== Whole-cell proteome of human fibroblasts over 8 hours of Sendai virus infection ==

Human fibroblasts were infected with Sendai virus and whole-cell lysates were collected before infection and at 2, 4, 6 and 8 hours afterwards. Sendai virus is a paramyxovirus whose RNA is detected by RIG-I-like receptors, which signal through MAVS to induce interferons, interferon-stimulated genes and inflammatory cytokines.

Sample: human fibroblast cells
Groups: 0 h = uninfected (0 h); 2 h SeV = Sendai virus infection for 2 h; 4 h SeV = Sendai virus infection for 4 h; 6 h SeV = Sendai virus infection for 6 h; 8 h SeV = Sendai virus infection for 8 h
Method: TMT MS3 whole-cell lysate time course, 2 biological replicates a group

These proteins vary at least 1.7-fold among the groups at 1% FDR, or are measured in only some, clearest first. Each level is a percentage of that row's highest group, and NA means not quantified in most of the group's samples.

Gene name	Accession	Description	Matched species	0 h	2 h SeV	4 h SeV	6 h SeV	8 h SeV
OASL	Q15646	2'-5'-oligoadenylate synthase-like protein	Homo sapiens	3	3	8	34	100
CCL5	P13501	C-C motif chemokine 5	Homo sapiens	4	4	8	35	100
IFIT2	P09913	Interferon-induced protein with tetratricopeptide repeats 2	Homo sapiens	8	8	23	60	100
F	P12575	Fusion glycoprotein F0	Sendai virus	8	52	42	51	100
N	Q07097	Nucleoprotein	Sendai virus	8	30	29	44	100
IFIH1	Q9BYX4	Interferon-induced helicase C domain-containing protein 1	Homo sapiens	9	9	16	45	100
HERC5	Q9UII4	E3 ISG15--protein ligase HERC5	Homo sapiens	10	9	13	39	100
IFIT3	O14879	Interferon-induced protein with tetratricopeptide repeats 3	Homo sapiens	7	7	19	54	100
P/V/C	P14252	Phosphoprotein	Sendai virus	10	19	24	43	100
IRF1	P10914	Interferon regulatory factor 1	Homo sapiens	12	12	50	100	97
MX2	P20592	Interferon-induced GTP-binding protein Mx2	Homo sapiens	13	13	16	46	100
IL6	P05231	Interleukin-6	Homo sapiens	13	14	47	100	55
IFIT1	P09914	Antiviral innate immune response effector IFIT1	Homo sapiens	14	14	27	62	100
MX1	P20591	Interferon-induced GTP-binding protein Mx1	Homo sapiens	13	13	16	44	100
RIGI	O95786	Antiviral innate immune response receptor RIG-I	Homo sapiens	16	15	20	49	100
APOL6	Q9BWW8	Apolipoprotein L6	Homo sapiens	15	15	25	62	100
PTX3	P26022	Pentraxin-related protein PTX3	Homo sapiens	16	16	32	72	100
HN	P19758	Hemagglutinin-neuraminidase	Sendai virus	16	96	56	58	100
IFI44	Q8TCB0	Interferon-induced protein 44	Homo sapiens	16	16	20	51	100
HERC6	Q8IVU3	Probable E3 ubiquitin-protein ligase HERC6	Homo sapiens	16	14	16	40	100
GBP4	Q96PP9	Guanylate-binding protein 4	Homo sapiens	18	19	21	41	100
ISG15	P05161	Ubiquitin-like protein ISG15	Homo sapiens	18	19	25	51	100
DUSP1	P28562	Dual specificity protein phosphatase 1	Homo sapiens	18	18	68	100	53
IRAK2	O43187	Interleukin-1 receptor-associated kinase-like 2	Homo sapiens	16	16	25	59	100
OTUD1	Q5VV17	OTU domain-containing protein 1	Homo sapiens	12	12	35	96	100
RNF149	Q8NC42	E3 ubiquitin-protein ligase RNF149	Homo sapiens	22	22	28	58	100
M	P17748	Matrix protein	Sendai virus	21	81	53	60	100
ENC1	O14682	Ectoderm-neural cortex protein 1	Homo sapiens	26	25	41	88	100
SDC4	P31431	Syndecan-4	Homo sapiens	26	25	28	56	100
ISG20	Q96AZ6	Interferon-stimulated gene 20 kDa protein	Homo sapiens	23	22	25	41	100
LRRN3	Q9H3W5	Leucine-rich repeat neuronal protein 3	Homo sapiens	22	22	32	64	100
EPSTI1	Q96J88	Epithelial-stromal interaction protein 1	Homo sapiens	21	23	25	45	100
IFNB1	P01574	Interferon beta	Homo sapiens	26	28	50	98	100
MT1X	P80297	Metallothionein-1X	Homo sapiens	28	24	42	73	100
TRAF1	Q13077	TNF receptor-associated factor 1	Homo sapiens	27	27	30	49	100
CFLAR	O15519	CASP8 and FADD-like apoptosis regulator	Homo sapiens	26	27	36	63	100
DDX60L	Q5H9U9	Probable ATP-dependent RNA helicase DDX60-like	Homo sapiens	28	30	32	58	100
TNFAIP3	P21580	Tumor necrosis factor alpha-induced protein 3	Homo sapiens	29	29	49	88	100
PLEKHA4	Q9H4M7	Pleckstrin homology domain-containing family A member 4	Homo sapiens	30	29	34	55	100
TNFAIP2	Q03169	Tumor necrosis factor alpha-induced protein 2	Homo sapiens	30	30	35	53	100
TENT5A	Q96IP4	Terminal nucleotidyltransferase 5A	Homo sapiens	33	33	59	89	100
B4GALT5	O43286	Beta-1,4-galactosyltransferase 5	Homo sapiens	31	32	35	52	100
SNPH	O15079	Syntaphilin	Homo sapiens	19	25	24	59	100
APOL2	Q9BQE5	Apolipoprotein L2	Homo sapiens	35	36	39	63	100
IGFBP6	P24592	Insulin-like growth factor-binding protein 6	Homo sapiens	34	36	40	63	100
SEMA3D	O95025	Semaphorin-3D	Homo sapiens	36	37	38	56	100
JUN	P05412	Transcription factor Jun	Homo sapiens	38	39	54	79	100
ETV3	P41162	ETS translocation variant 3	Homo sapiens	33	36	49	83	100
IL18	Q14116	Interleukin-18	Homo sapiens	37	36	38	57	100
PTGS2	P35354	Prostaglandin G/H synthase 2	Homo sapiens	42	41	67	95	100
ZNFX1	Q9P2E3	NFX1-type zinc finger-containing protein 1	Homo sapiens	41	41	52	81	100
ZFP36	P26651	mRNA decay activator protein ZFP36	Homo sapiens	40	43	65	100	94
OAS1	P00973	2'-5'-oligoadenylate synthase 1	Homo sapiens	37	34	48	62	100
PARP14	Q460N5	Protein mono-ADP-ribosyltransferase PARP14	Homo sapiens	42	42	44	59	100
NR4A3	Q92570	Nuclear receptor subfamily 4 group A member 3	Homo sapiens	42	42	43	57	100
HIP1R	O75146	Huntingtin-interacting protein 1-related protein	Homo sapiens	43	42	43	55	100
SECTM1	Q8WVN6	Secreted and transmembrane protein 1	Homo sapiens	34	35	42	65	100
ADAMTS4	O75173	A disintegrin and metalloproteinase with thrombospondin motifs 4	Homo sapiens	43	44	50	73	100
EURL	Q9NYK6	Protein EURL homolog	Homo sapiens	44	45	63	94	100
ZFP36L1	Q07352	mRNA decay activator protein ZFP36L1	Homo sapiens	44	46	66	100	92
ZFP36L2	P47974	mRNA decay activator protein ZFP36L2	Homo sapiens	45	46	63	99	100
CSF1	P09603	Macrophage colony-stimulating factor 1	Homo sapiens	44	42	48	79	100
HELZ2	Q9BYK8	3'-5' exoribonuclease HELZ2	Homo sapiens	46	44	49	69	100
MCL1	Q07820	Induced myeloid leukemia cell differentiation protein Mcl-1	Homo sapiens	46	49	77	93	100
IRF3	Q14653	Interferon regulatory factor 3	Homo sapiens	99	100	83	61	46
ZC3HAV1	Q7Z2W4	Zinc finger CCCH-type antiviral protein 1	Homo sapiens	49	46	53	72	100
CCNB1	P14635	G2/mitotic-specific cyclin-B1	Homo sapiens	47	48	58	78	100
SQSTM1	Q13501	Sequestosome-1	Homo sapiens	48	50	58	78	100
TNIP1	Q15025	TNFAIP3-interacting protein 1	Homo sapiens	64	62	48	50	100
NOCT	Q9UK39	Nocturnin	Homo sapiens	47	44	63	84	100
PRSS23	O95084	Serine protease 23	Homo sapiens	49	51	53	69	100
SOD2	P04179	Superoxide dismutase [Mn], mitochondrial	Homo sapiens	50	50	50	71	100
JUNB	P17275	Transcription factor JunB	Homo sapiens	52	53	77	100	100
SEMA7A	O75326	Semaphorin-7A	Homo sapiens	100	95	74	57	47
ANGPTL2	Q9UKU9	Angiopoietin-related protein 2	Homo sapiens	52	52	62	77	100
MT1E	P04732	Metallothionein-1E	Homo sapiens	46	41	54	85	100
KLF4	O43474	Krueppel-like factor 4	Homo sapiens	42	43	61	87	100
SERPINE1	P05121	Plasminogen activator inhibitor 1	Homo sapiens	55	53	78	100	92
ICAM1	P05362	Intercellular adhesion molecule 1	Homo sapiens	53	53	53	67	100
SP110	Q9HB58	Sp110 nuclear body protein	Homo sapiens	53	56	56	74	100
MT2A	P02795	Metallothionein-2	Homo sapiens	57	53	54	75	100
NFKBIE	O00221	NF-kappa-B inhibitor epsilon	Homo sapiens	100	93	58	37	67
IRF2	P14316	Interferon regulatory factor 2	Homo sapiens	49	51	64	98	100
PDGFRA	P16234	Platelet-derived growth factor receptor alpha	Homo sapiens	98	100	98	77	54
CEBPB	P17676	CCAAT/enhancer-binding protein beta	Homo sapiens	54	55	65	86	100
PIK3R3	Q92569	Phosphatidylinositol 3-kinase regulatory subunit gamma	Homo sapiens	52	52	62	86	100
DTX3L	Q8TDB6	E3 ubiquitin-protein ligase DTX3L	Homo sapiens	55	56	58	76	100
NFKBIB	Q15653	NF-kappa-B inhibitor beta	Homo sapiens	100	93	68	44	44
TRAF6	Q9Y4K3	TNF receptor-associated factor 6	Homo sapiens	99	100	88	73	55
CD274	Q9NZQ7	Programmed cell death 1 ligand 1	Homo sapiens	56	55	62	82	100
NRP2	O60462	Neuropilin-2	Homo sapiens	57	57	58	71	100
ID1	P41134	DNA-binding protein inhibitor ID-1	Homo sapiens	78	80	100	61	56
GBP3	Q9H0R5	Guanylate-binding protein 3	Homo sapiens	50	56	57	71	100
RBBP8	Q99708	DNA endonuclease RBBP8	Homo sapiens	58	55	60	74	100
IRS2	Q9Y4H2	Insulin receptor substrate 2	Homo sapiens	57	58	67	85	100
ZFAND5	O76080	AN1-type zinc finger protein 5	Homo sapiens	100	99	73	60	51
XAF1	Q6GPH4	XIAP-associated factor 1	Homo sapiens	60	57	61	77	100
TFPI2	P48307	Tissue factor pathway inhibitor 2	Homo sapiens	59	54	61	62	100
TRIM14	Q14142	Tripartite motif-containing protein 14	Homo sapiens	55	59	61	73	100
TPRKB	Q9Y3C4	EKC/KEOPS complex subunit TPRKB	Homo sapiens	57	55	86	92	100

Interferon-stimulated proteins such as OASL, IFIT1-3, MX1, MX2, ISG15, RIG-I and IFIH1 climb mainly from 6 hours and are highest at 8 hours. The early-response factors IRF1, IL6 and DUSP1 instead peak at 6 hours. Sendai virus proteins (N, P/V/C, M, F, HN) already rise at 2 hours; their low signal in uninfected cells is most likely background in the isobaric-tag measurement.